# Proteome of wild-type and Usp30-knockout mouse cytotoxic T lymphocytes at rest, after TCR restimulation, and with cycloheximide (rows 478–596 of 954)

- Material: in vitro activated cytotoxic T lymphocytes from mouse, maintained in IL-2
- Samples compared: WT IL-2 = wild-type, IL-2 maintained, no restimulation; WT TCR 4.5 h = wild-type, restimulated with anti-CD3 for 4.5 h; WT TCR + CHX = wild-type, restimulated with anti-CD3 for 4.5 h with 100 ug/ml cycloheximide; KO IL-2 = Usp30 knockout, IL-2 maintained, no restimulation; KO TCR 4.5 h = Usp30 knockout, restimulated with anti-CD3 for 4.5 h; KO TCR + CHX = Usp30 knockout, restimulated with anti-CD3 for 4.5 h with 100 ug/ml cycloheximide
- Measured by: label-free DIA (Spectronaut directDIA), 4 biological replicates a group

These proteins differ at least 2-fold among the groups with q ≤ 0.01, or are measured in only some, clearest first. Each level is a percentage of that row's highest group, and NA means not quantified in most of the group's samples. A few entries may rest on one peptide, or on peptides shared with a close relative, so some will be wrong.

- Mrps25 Small ribosomal subunit protein mS25: WT IL-2 = 99, WT TCR 4.5 h = 80, WT TCR + CHX = 100, KO IL-2 = 7, KO TCR 4.5 h = 24, KO TCR + CHX = 28
- Itprip Inositol 1,4,5-trisphosphate receptor-interacting protein: WT IL-2 = 40, WT TCR 4.5 h = 42, WT TCR + CHX = 37, KO IL-2 = 83, KO TCR 4.5 h = 100, KO TCR + CHX = 90
- Slc25a51 Mitochondrial nicotinamide adenine dinucleotide transporter SLC25A51: WT IL-2 = 95, WT TCR 4.5 h = 100, WT TCR + CHX = 79, KO IL-2 = 22, KO TCR 4.5 h = 37, KO TCR + CHX = 33
- Lyrm4 LYR motif-containing protein 4: WT IL-2 = 89, WT TCR 4.5 h = 100, WT TCR + CHX = 90, KO IL-2 = 32, KO TCR 4.5 h = 32, KO TCR + CHX = 15
- Grpel1 GrpE protein homolog 1, mitochondrial: WT IL-2 = 92, WT TCR 4.5 h = 100, WT TCR + CHX = 86, KO IL-2 = 29, KO TCR 4.5 h = 39, KO TCR + CHX = 29
- Cd3d T-cell surface glycoprotein CD3 delta chain: WT IL-2 = 100, WT TCR 4.5 h = 74, WT TCR + CHX = 46, KO IL-2 = 71, KO TCR 4.5 h = 57, KO TCR + CHX = 33
- Cd3g T-cell surface glycoprotein CD3 gamma chain: WT IL-2 = 100, WT TCR 4.5 h = 81, WT TCR + CHX = 62, KO IL-2 = 70, KO TCR 4.5 h = 53, KO TCR + CHX = 38
- Mrpl10 Large ribosomal subunit protein uL10m: WT IL-2 = 85, WT TCR 4.5 h = 92, WT TCR + CHX = 100, KO IL-2 = 17, KO TCR 4.5 h = 23, KO TCR + CHX = 18
- Il2rb Interleukin-2 receptor subunit beta: WT IL-2 = 100, WT TCR 4.5 h = 77, WT TCR + CHX = 22, KO IL-2 = 50, KO TCR 4.5 h = 65, KO TCR + CHX = 11
- Clpp ATP-dependent Clp protease proteolytic subunit, mitochondrial: WT IL-2 = 89, WT TCR 4.5 h = 93, WT TCR + CHX = 100, KO IL-2 = 29, KO TCR 4.5 h = 34, KO TCR + CHX = 32
- Cdc20 Cell division cycle protein 20 homolog: WT IL-2 = 100, WT TCR 4.5 h = 97, WT TCR + CHX = 37, KO IL-2 = 93, KO TCR 4.5 h = 89, KO TCR + CHX = 48
- Sdf4 45 kDa calcium-binding protein: WT IL-2 = 100, WT TCR 4.5 h = 85, WT TCR + CHX = 61, KO IL-2 = 65, KO TCR 4.5 h = 53, KO TCR + CHX = 33
- Mrps10 Small ribosomal subunit protein uS10m: WT IL-2 = 88, WT TCR 4.5 h = 100, WT TCR + CHX = 92, KO IL-2 = 29, KO TCR 4.5 h = 34, KO TCR + CHX = 15
- Fahd2a Oxaloacetate tautomerase Fahd2a, mitochondrial: WT IL-2 = 98, WT TCR 4.5 h = 97, WT TCR + CHX = 100, KO IL-2 = 36, KO TCR 4.5 h = 35, KO TCR + CHX = 33
- Cox7b Cytochrome c oxidase subunit 7B, mitochondrial: WT IL-2 = 53, WT TCR 4.5 h = 100, WT TCR + CHX = 75, KO IL-2 = 13, KO TCR 4.5 h = 19, KO TCR + CHX = 11
- Bdh1 D-beta-hydroxybutyrate dehydrogenase, mitochondrial: WT IL-2 = 80, WT TCR 4.5 h = 85, WT TCR + CHX = 100, KO IL-2 = 21, KO TCR 4.5 h = 24, KO TCR + CHX = 30
- Cd160 CD160 antigen: WT IL-2 = 62, WT TCR 4.5 h = 100, WT TCR + CHX = 15, KO IL-2 = 8, KO TCR 4.5 h = 31, KO TCR + CHX = 8
- Gzme Granzyme E: WT IL-2 = 25, WT TCR 4.5 h = 30, WT TCR + CHX = 22, KO IL-2 = 77, KO TCR 4.5 h = 100, KO TCR + CHX = 62
- Tagap T-cell activation Rho GTPase-activating protein: WT IL-2 = 19, WT TCR 4.5 h = 100, WT TCR + CHX = 25, KO IL-2 = NA, KO TCR 4.5 h = 93, KO TCR + CHX = 20
- Fads2 Acyl-CoA 6-desaturase: WT IL-2 = 98, WT TCR 4.5 h = 100, WT TCR + CHX = 82, KO IL-2 = 28, KO TCR 4.5 h = 35, KO TCR + CHX = 18
- Sla2 Src-like-adapter 2: WT IL-2 = 100, WT TCR 4.5 h = 36, WT TCR + CHX = 31, KO IL-2 = 99, KO TCR 4.5 h = 50, KO TCR + CHX = 38
- Gata3 Trans-acting T-cell-specific transcription factor GATA-3: WT IL-2 = 48, WT TCR 4.5 h = 100, WT TCR + CHX = 21, KO IL-2 = 44, KO TCR 4.5 h = 84, KO TCR + CHX = 18
- Maoa Amine oxidase [flavin-containing] A: WT IL-2 = 92, WT TCR 4.5 h = 86, WT TCR + CHX = 100, KO IL-2 = 24, KO TCR 4.5 h = 46, KO TCR + CHX = 38
- Coq5 2-methoxy-6-polyprenyl-1,4-benzoquinol methylase, mitochondrial: WT IL-2 = 81, WT TCR 4.5 h = 100, WT TCR + CHX = 84, KO IL-2 = 12, KO TCR 4.5 h = 24, KO TCR + CHX = 20
- Ets1 Protein C-ets-1: WT IL-2 = 100, WT TCR 4.5 h = 83, WT TCR + CHX = 36, KO IL-2 = 84, KO TCR 4.5 h = 90, KO TCR + CHX = 46
- Tomm22 Mitochondrial import receptor subunit TOM22 homolog: WT IL-2 = 39, WT TCR 4.5 h = 100, WT TCR + CHX = 26, KO IL-2 = 9, KO TCR 4.5 h = 10, KO TCR + CHX = 5
- Hsd17b10 3-hydroxyacyl-CoA dehydrogenase type-2: WT IL-2 = 85, WT TCR 4.5 h = 99, WT TCR + CHX = 100, KO IL-2 = 29, KO TCR 4.5 h = 26, KO TCR + CHX = 36
- Rel Proto-oncogene c-Rel: WT IL-2 = 39, WT TCR 4.5 h = 100, WT TCR + CHX = 41, KO IL-2 = 43, KO TCR 4.5 h = 89, KO TCR + CHX = 49
- Ndufa2 NADH dehydrogenase [ubiquinone] 1 alpha subcomplex subunit 2: WT IL-2 = 89, WT TCR 4.5 h = 98, WT TCR + CHX = 100, KO IL-2 = 40, KO TCR 4.5 h = 40, KO TCR + CHX = 29
- Cd37 Leukocyte antigen CD37: WT IL-2 = 100, WT TCR 4.5 h = 79, WT TCR + CHX = 44, KO IL-2 = 88, KO TCR 4.5 h = 75, KO TCR + CHX = 36
- Nme3 Nucleoside diphosphate kinase 3: WT IL-2 = 88, WT TCR 4.5 h = 88, WT TCR + CHX = 100, KO IL-2 = 37, KO TCR 4.5 h = 39, KO TCR + CHX = 36
- Idh1 Isocitrate dehydrogenase [NADP] cytoplasmic: WT IL-2 = 91, WT TCR 4.5 h = 81, WT TCR + CHX = 100, KO IL-2 = 44, KO TCR 4.5 h = 42, KO TCR + CHX = 47
- Dld Dihydrolipoyl dehydrogenase, mitochondrial: WT IL-2 = 92, WT TCR 4.5 h = 97, WT TCR + CHX = 100, KO IL-2 = 47, KO TCR 4.5 h = 49, KO TCR + CHX = 49
- Gzmg Granzyme G: WT IL-2 = 22, WT TCR 4.5 h = 26, WT TCR + CHX = 19, KO IL-2 = 69, KO TCR 4.5 h = 100, KO TCR + CHX = 63
- Tet2 Methylcytosine dioxygenase TET2: WT IL-2 = 64, WT TCR 4.5 h = 100, WT TCR + CHX = 53, KO IL-2 = 21, KO TCR 4.5 h = 44, KO TCR + CHX = 24
- Cd69 Early activation antigen CD69: WT IL-2 = 41, WT TCR 4.5 h = 71, WT TCR + CHX = 36, KO IL-2 = 71, KO TCR 4.5 h = 100, KO TCR + CHX = 61
- Abcd1 ATP-binding cassette sub-family D member 1: WT IL-2 = 82, WT TCR 4.5 h = 87, WT TCR + CHX = 100, KO IL-2 = 31, KO TCR 4.5 h = 35, KO TCR + CHX = 32
- Cd96 T-cell surface protein tactile: WT IL-2 = 100, WT TCR 4.5 h = 70, WT TCR + CHX = 35, KO IL-2 = 71, KO TCR 4.5 h = 46, KO TCR + CHX = 28
- Mccc2 Methylcrotonoyl-CoA carboxylase beta chain, mitochondrial: WT IL-2 = 100, WT TCR 4.5 h = 97, WT TCR + CHX = 87, KO IL-2 = 24, KO TCR 4.5 h = 45, KO TCR + CHX = 23
- Nipsnap1 Protein NipSnap homolog 1: WT IL-2 = 65, WT TCR 4.5 h = 100, WT TCR + CHX = 90, KO IL-2 = 19, KO TCR 4.5 h = 18, KO TCR + CHX = 18
- Q99KU6 Bombesin receptor-activated protein C6orf89 homolog: WT IL-2 = 100, WT TCR 4.5 h = 90, WT TCR + CHX = 29, KO IL-2 = 80, KO TCR 4.5 h = 86, KO TCR + CHX = 28
- Atp5mc2/Atp5mc3/Atp5mc1 ATP synthase F(0) complex subunit C2, mitochondrial: WT IL-2 = 23, WT TCR 4.5 h = 100, WT TCR + CHX = 29, KO IL-2 = NA, KO TCR 4.5 h = 11, KO TCR + CHX = 29
- Abcb7 Iron-sulfur clusters transporter ABCB7, mitochondrial: WT IL-2 = 94, WT TCR 4.5 h = 91, WT TCR + CHX = 100, KO IL-2 = 27, KO TCR 4.5 h = 43, KO TCR + CHX = 27
- Notch1 Neurogenic locus notch homolog protein 1: WT IL-2 = 66, WT TCR 4.5 h = 100, WT TCR + CHX = 33, KO IL-2 = 53, KO TCR 4.5 h = 64, KO TCR + CHX = 30
- Spats2 Spermatogenesis-associated serine-rich protein 2: WT IL-2 = 86, WT TCR 4.5 h = 100, WT TCR + CHX = 81, KO IL-2 = 29, KO TCR 4.5 h = 28, KO TCR + CHX = 28
- Mars2 Methionine--tRNA ligase, mitochondrial: WT IL-2 = 87, WT TCR 4.5 h = 100, WT TCR + CHX = 88, KO IL-2 = 44, KO TCR 4.5 h = 50, KO TCR + CHX = 36
- Eomes Eomesodermin homolog: WT IL-2 = 84, WT TCR 4.5 h = 100, WT TCR + CHX = 37, KO IL-2 = 27, KO TCR 4.5 h = 50, KO TCR + CHX = 20
- Mrpl24 Large ribosomal subunit protein uL24m: WT IL-2 = 94, WT TCR 4.5 h = 100, WT TCR + CHX = 95, KO IL-2 = 26, KO TCR 4.5 h = 13, KO TCR + CHX = 21
- mt-Nd2 NADH-ubiquinone oxidoreductase chain 2: WT IL-2 = 62, WT TCR 4.5 h = 86, WT TCR + CHX = 100, KO IL-2 = NA, KO TCR 4.5 h = NA, KO TCR + CHX = 19
- Vdac3 Non-selective voltage-gated ion channel VDAC3: WT IL-2 = 85, WT TCR 4.5 h = 97, WT TCR + CHX = 100, KO IL-2 = 45, KO TCR 4.5 h = 45, KO TCR + CHX = 44
- Gfm1 Elongation factor G, mitochondrial: WT IL-2 = 94, WT TCR 4.5 h = 100, WT TCR + CHX = 91, KO IL-2 = 46, KO TCR 4.5 h = 52, KO TCR + CHX = 47
- Asf1b Histone chaperone ASF1B: WT IL-2 = 100, WT TCR 4.5 h = 94, WT TCR + CHX = 46, KO IL-2 = 65, KO TCR 4.5 h = 64, KO TCR + CHX = 38
- Wls Protein wntless homolog: WT IL-2 = 37, WT TCR 4.5 h = 40, WT TCR + CHX = 16, KO IL-2 = 89, KO TCR 4.5 h = 100, KO TCR + CHX = 91
- Yars2 Tyrosine--tRNA ligase, mitochondrial: WT IL-2 = 97, WT TCR 4.5 h = 100, WT TCR + CHX = 92, KO IL-2 = 42, KO TCR 4.5 h = 47, KO TCR + CHX = 41
- Oxa1l Mitochondrial inner membrane protein OXA1L: WT IL-2 = 100, WT TCR 4.5 h = 98, WT TCR + CHX = 92, KO IL-2 = 26, KO TCR 4.5 h = 65, KO TCR + CHX = 29
- Cpox Oxygen-dependent coproporphyrinogen-III oxidase, mitochondrial: WT IL-2 = 84, WT TCR 4.5 h = 90, WT TCR + CHX = 100, KO IL-2 = 18, KO TCR 4.5 h = 24, KO TCR + CHX = 19
- Atp5pf ATP synthase peripheral stalk subunit F6, mitochondrial: WT IL-2 = 96, WT TCR 4.5 h = 100, WT TCR + CHX = 78, KO IL-2 = 24, KO TCR 4.5 h = 26, KO TCR + CHX = 23
- Slirp SRA stem-loop-interacting RNA-binding protein, mitochondrial: WT IL-2 = 84, WT TCR 4.5 h = 100, WT TCR + CHX = 81, KO IL-2 = 18, KO TCR 4.5 h = 23, KO TCR + CHX = 18
- Psrc1 Proline/serine-rich coiled-coil protein 1: WT IL-2 = 40, WT TCR 4.5 h = 31, WT TCR + CHX = 30, KO IL-2 = 94, KO TCR 4.5 h = 100, KO TCR + CHX = 76
- Rrn3 RNA polymerase I-specific transcription initiation factor RRN3: WT IL-2 = 89, WT TCR 4.5 h = 100, WT TCR + CHX = 39, KO IL-2 = 76, KO TCR 4.5 h = 92, KO TCR + CHX = 35
- Gzmd Granzyme D: WT IL-2 = 17, WT TCR 4.5 h = 24, WT TCR + CHX = 21, KO IL-2 = 76, KO TCR 4.5 h = 100, KO TCR + CHX = 62
- Il3 Interleukin-3: WT IL-2 = NA, WT TCR 4.5 h = 100, WT TCR + CHX = NA, KO IL-2 = NA, KO TCR 4.5 h = 32, KO TCR + CHX = NA
- Tmlhe Trimethyllysine dioxygenase, mitochondrial: WT IL-2 = 83, WT TCR 4.5 h = 98, WT TCR + CHX = 100, KO IL-2 = 28, KO TCR 4.5 h = 19, KO TCR + CHX = 14
- Pmvk Phosphomevalonate kinase: WT IL-2 = 100, WT TCR 4.5 h = 95, WT TCR + CHX = 98, KO IL-2 = 49, KO TCR 4.5 h = 57, KO TCR + CHX = 57
- Serpinb13 Serpin B13: WT IL-2 = 100, WT TCR 4.5 h = NA, WT TCR + CHX = 68, KO IL-2 = 11, KO TCR 4.5 h = NA, KO TCR + CHX = NA
- Mrfap1 MORF4 family-associated protein 1: WT IL-2 = 100, WT TCR 4.5 h = 87, WT TCR + CHX = 40, KO IL-2 = 72, KO TCR 4.5 h = 95, KO TCR + CHX = 39
- Vdac1 Non-selective voltage-gated ion channel VDAC1: WT IL-2 = 84, WT TCR 4.5 h = 95, WT TCR + CHX = 100, KO IL-2 = 44, KO TCR 4.5 h = 47, KO TCR + CHX = 47
- Pycr1 Pyrroline-5-carboxylate reductase 1, mitochondrial: WT IL-2 = 78, WT TCR 4.5 h = 92, WT TCR + CHX = 100, KO IL-2 = 31, KO TCR 4.5 h = 20, KO TCR + CHX = 36
- Cdk4 Cyclin-dependent kinase 4: WT IL-2 = 100, WT TCR 4.5 h = 88, WT TCR + CHX = 73, KO IL-2 = 70, KO TCR 4.5 h = 64, KO TCR + CHX = 49
- Akap1 A-kinase anchor protein 1, mitochondrial: WT IL-2 = 97, WT TCR 4.5 h = 94, WT TCR + CHX = 100, KO IL-2 = 43, KO TCR 4.5 h = 46, KO TCR + CHX = 44
- Chchd3 MICOS complex subunit Mic19: WT IL-2 = 85, WT TCR 4.5 h = 99, WT TCR + CHX = 100, KO IL-2 = 38, KO TCR 4.5 h = 33, KO TCR + CHX = 38
- Timm29 Mitochondrial import inner membrane translocase subunit Tim29: WT IL-2 = 70, WT TCR 4.5 h = 100, WT TCR + CHX = 91, KO IL-2 = 9, KO TCR 4.5 h = 16, KO TCR + CHX = 20
- Timm8a1 Mitochondrial import inner membrane translocase subunit Tim8 A: WT IL-2 = 91, WT TCR 4.5 h = 100, WT TCR + CHX = 74, KO IL-2 = 13, KO TCR 4.5 h = 34, KO TCR + CHX = 22
- Pex16 Peroxisomal membrane protein PEX16: WT IL-2 = 91, WT TCR 4.5 h = 98, WT TCR + CHX = 100, KO IL-2 = 41, KO TCR 4.5 h = 56, KO TCR + CHX = 44
- Nt5dc3 5'-nucleotidase domain-containing protein 3: WT IL-2 = 85, WT TCR 4.5 h = 100, WT TCR + CHX = 48, KO IL-2 = 11, KO TCR 4.5 h = 36, KO TCR + CHX = 15
- Grpel2 GrpE protein homolog 2, mitochondrial: WT IL-2 = 65, WT TCR 4.5 h = 100, WT TCR + CHX = 17, KO IL-2 = 33, KO TCR 4.5 h = 60, KO TCR + CHX = 23
- Hscb Iron-sulfur cluster co-chaperone protein HscB: WT IL-2 = 83, WT TCR 4.5 h = 86, WT TCR + CHX = 100, KO IL-2 = 29, KO TCR 4.5 h = 40, KO TCR + CHX = 41
- Ctsg Cathepsin G: WT IL-2 = 21, WT TCR 4.5 h = 35, WT TCR + CHX = 31, KO IL-2 = 93, KO TCR 4.5 h = 100, KO TCR + CHX = 83
- Peds1 Plasmanylethanolamine desaturase 1: WT IL-2 = 100, WT TCR 4.5 h = 97, WT TCR + CHX = 70, KO IL-2 = 50, KO TCR 4.5 h = 59, KO TCR + CHX = 32
- Spryd4 SPRY domain-containing protein 4: WT IL-2 = 100, WT TCR 4.5 h = 90, WT TCR + CHX = 98, KO IL-2 = 41, KO TCR 4.5 h = 46, KO TCR + CHX = 33
- Etnk1 Ethanolamine kinase 1: WT IL-2 = 100, WT TCR 4.5 h = 90, WT TCR + CHX = 42, KO IL-2 = 87, KO TCR 4.5 h = 79, KO TCR + CHX = 45
- Pitrm1 Presequence protease, mitochondrial: WT IL-2 = 93, WT TCR 4.5 h = 99, WT TCR + CHX = 100, KO IL-2 = 33, KO TCR 4.5 h = 27, KO TCR + CHX = 40
- Clec2d C-type lectin domain family 2 member D: WT IL-2 = 100, WT TCR 4.5 h = 84, WT TCR + CHX = 72, KO IL-2 = 30, KO TCR 4.5 h = 33, KO TCR + CHX = 27
- Tfam Transcription factor A, mitochondrial: WT IL-2 = 90, WT TCR 4.5 h = 98, WT TCR + CHX = 100, KO IL-2 = 44, KO TCR 4.5 h = 36, KO TCR + CHX = 38
- Mbp Myelin basic protein: WT IL-2 = 34, WT TCR 4.5 h = 50, WT TCR + CHX = 24, KO IL-2 = 100, KO TCR 4.5 h = 93, KO TCR + CHX = 88
- Hip1 Huntingtin-interacting protein 1: WT IL-2 = 93, WT TCR 4.5 h = 98, WT TCR + CHX = 100, KO IL-2 = 47, KO TCR 4.5 h = 49, KO TCR + CHX = 50
- Coq7 NADPH-dependent 3-demethoxyubiquinone 3-hydroxylase, mitochondrial: WT IL-2 = 89, WT TCR 4.5 h = 100, WT TCR + CHX = 96, KO IL-2 = 31, KO TCR 4.5 h = 26, KO TCR + CHX = 20
- Hdhd3 Haloacid dehalogenase-like hydrolase domain-containing protein 3: WT IL-2 = 91, WT TCR 4.5 h = 91, WT TCR + CHX = 100, KO IL-2 = 38, KO TCR 4.5 h = 38, KO TCR + CHX = 24
- Mtg1 Mitochondrial ribosome-associated GTPase 1: WT IL-2 = 89, WT TCR 4.5 h = 100, WT TCR + CHX = 83, KO IL-2 = 26, KO TCR 4.5 h = 52, KO TCR + CHX = 48
- Tgfb1 Transforming growth factor beta-1 proprotein: WT IL-2 = 57, WT TCR 4.5 h = 71, WT TCR + CHX = 49, KO IL-2 = 79, KO TCR 4.5 h = 100, KO TCR + CHX = 83
- Bbc3 Bcl-2-binding component 3: WT IL-2 = 40, WT TCR 4.5 h = 24, WT TCR + CHX = 27, KO IL-2 = 91, KO TCR 4.5 h = 100, KO TCR + CHX = 67
- Zfand5 AN1-type zinc finger protein 5: WT IL-2 = 97, WT TCR 4.5 h = 100, WT TCR + CHX = 29, KO IL-2 = 63, KO TCR 4.5 h = 77, KO TCR + CHX = 18
- Trap1 Heat shock protein 75 kDa, mitochondrial: WT IL-2 = 89, WT TCR 4.5 h = 100, WT TCR + CHX = 89, KO IL-2 = 39, KO TCR 4.5 h = 40, KO TCR + CHX = 36
- Ubl5 Ubiquitin-like protein 5: WT IL-2 = 100, WT TCR 4.5 h = 88, WT TCR + CHX = 42, KO IL-2 = 72, KO TCR 4.5 h = 72, KO TCR + CHX = 38
- Rpusd4 Pseudouridylate synthase RPUSD4, mitochondrial: WT IL-2 = 100, WT TCR 4.5 h = 96, WT TCR + CHX = 90, KO IL-2 = 37, KO TCR 4.5 h = 47, KO TCR + CHX = 33
- Ucp2 Dicarboxylate carrier UCP2: WT IL-2 = 100, WT TCR 4.5 h = 93, WT TCR + CHX = 20, KO IL-2 = 76, KO TCR 4.5 h = 82, KO TCR + CHX = 29
- Klhl25 Kelch-like protein 25: WT IL-2 = 100, WT TCR 4.5 h = 85, WT TCR + CHX = 87, KO IL-2 = 54, KO TCR 4.5 h = 52, KO TCR + CHX = 44
- Dnajc15 DnaJ homolog subfamily C member 15: WT IL-2 = 97, WT TCR 4.5 h = 100, WT TCR + CHX = 58, KO IL-2 = 71, KO TCR 4.5 h = 80, KO TCR + CHX = 40
- St6gal1 Beta-galactoside alpha-2,6-sialyltransferase 1: WT IL-2 = 100, WT TCR 4.5 h = 90, WT TCR + CHX = 68, KO IL-2 = 21, KO TCR 4.5 h = 27, KO TCR + CHX = 18
- Letmd1 LETM1 domain-containing protein 1: WT IL-2 = 95, WT TCR 4.5 h = 100, WT TCR + CHX = 100, KO IL-2 = 24, KO TCR 4.5 h = 25, KO TCR + CHX = 16
- Bak1 Bcl-2 homologous antagonist/killer: WT IL-2 = 94, WT TCR 4.5 h = 100, WT TCR + CHX = 100, KO IL-2 = 46, KO TCR 4.5 h = 48, KO TCR + CHX = 44
- Atad2 ATPase family AAA domain-containing protein 2: WT IL-2 = 57, WT TCR 4.5 h = 55, WT TCR + CHX = 48, KO IL-2 = 94, KO TCR 4.5 h = 100, KO TCR + CHX = 94
- Ndufaf7 Protein arginine methyltransferase NDUFAF7, mitochondrial: WT IL-2 = 93, WT TCR 4.5 h = 100, WT TCR + CHX = 89, KO IL-2 = 44, KO TCR 4.5 h = 35, KO TCR + CHX = 24
- Gfer FAD-linked sulfhydryl oxidase ALR: WT IL-2 = 100, WT TCR 4.5 h = 100, WT TCR + CHX = 97, KO IL-2 = 32, KO TCR 4.5 h = 18, KO TCR + CHX = 14
- Slc25a20 Mitochondrial carnitine/acylcarnitine carrier protein: WT IL-2 = 100, WT TCR 4.5 h = 99, WT TCR + CHX = 96, KO IL-2 = 28, KO TCR 4.5 h = 36, KO TCR + CHX = 38
- Rmi2 RecQ-mediated genome instability protein 2: WT IL-2 = 70, WT TCR 4.5 h = 50, WT TCR + CHX = 30, KO IL-2 = 81, KO TCR 4.5 h = 94, KO TCR + CHX = 100
- Me1 NADP-dependent malic enzyme: WT IL-2 = 91, WT TCR 4.5 h = 85, WT TCR + CHX = 100, KO IL-2 = 16, KO TCR 4.5 h = 20, KO TCR + CHX = 17
- Foxred1 FAD-dependent oxidoreductase domain-containing protein 1: WT IL-2 = 95, WT TCR 4.5 h = 100, WT TCR + CHX = 97, KO IL-2 = NA, KO TCR 4.5 h = 30, KO TCR + CHX = NA
- Gatc Glutamyl-tRNA(Gln) amidotransferase subunit C, mitochondrial: WT IL-2 = 84, WT TCR 4.5 h = 100, WT TCR + CHX = 55, KO IL-2 = 73, KO TCR 4.5 h = 65, KO TCR + CHX = 18
- Ppp1r16b Protein phosphatase 1 regulatory inhibitor subunit 16B: WT IL-2 = 58, WT TCR 4.5 h = 100, WT TCR + CHX = NA, KO IL-2 = 57, KO TCR 4.5 h = 93, KO TCR + CHX = 28
- Nab1 NGFI-A-binding protein 1: WT IL-2 = 49, WT TCR 4.5 h = 100, WT TCR + CHX = 47, KO IL-2 = 43, KO TCR 4.5 h = 99, KO TCR + CHX = 39
- Gnl3l Guanine nucleotide-binding protein-like 3-like protein: WT IL-2 = 79, WT TCR 4.5 h = 99, WT TCR + CHX = 44, KO IL-2 = 79, KO TCR 4.5 h = 100, KO TCR + CHX = 48
- Gzmb Granzyme B(G,H): WT IL-2 = 100, WT TCR 4.5 h = 82, WT TCR + CHX = 73, KO IL-2 = 63, KO TCR 4.5 h = 54, KO TCR + CHX = 43
- Mto1 5-taurinomethyluridine-[tRNA] synthase subunit MTO1, mitochondrial: WT IL-2 = 96, WT TCR 4.5 h = 82, WT TCR + CHX = 100, KO IL-2 = NA, KO TCR 4.5 h = 22, KO TCR + CHX = NA
- Isg15 Ubiquitin-like protein ISG15: WT IL-2 = 32, WT TCR 4.5 h = 54, WT TCR + CHX = 27, KO IL-2 = 70, KO TCR 4.5 h = 100, KO TCR + CHX = 66
- B2m Beta-2-microglobulin: WT IL-2 = 96, WT TCR 4.5 h = 99, WT TCR + CHX = 45, KO IL-2 = 86, KO TCR 4.5 h = 100, KO TCR + CHX = 51
- Mvd Diphosphomevalonate decarboxylase: WT IL-2 = 89, WT TCR 4.5 h = 77, WT TCR + CHX = 100, KO IL-2 = 47, KO TCR 4.5 h = 46, KO TCR + CHX = 52
- Cpt1a Carnitine O-palmitoyltransferase 1, liver isoform: WT IL-2 = 100, WT TCR 4.5 h = 90, WT TCR + CHX = 87, KO IL-2 = 25, KO TCR 4.5 h = 47, KO TCR + CHX = 27
- Snx4 Sorting nexin-4: WT IL-2 = 75, WT TCR 4.5 h = 100, WT TCR + CHX = 75, KO IL-2 = 39, KO TCR 4.5 h = 47, KO TCR + CHX = 36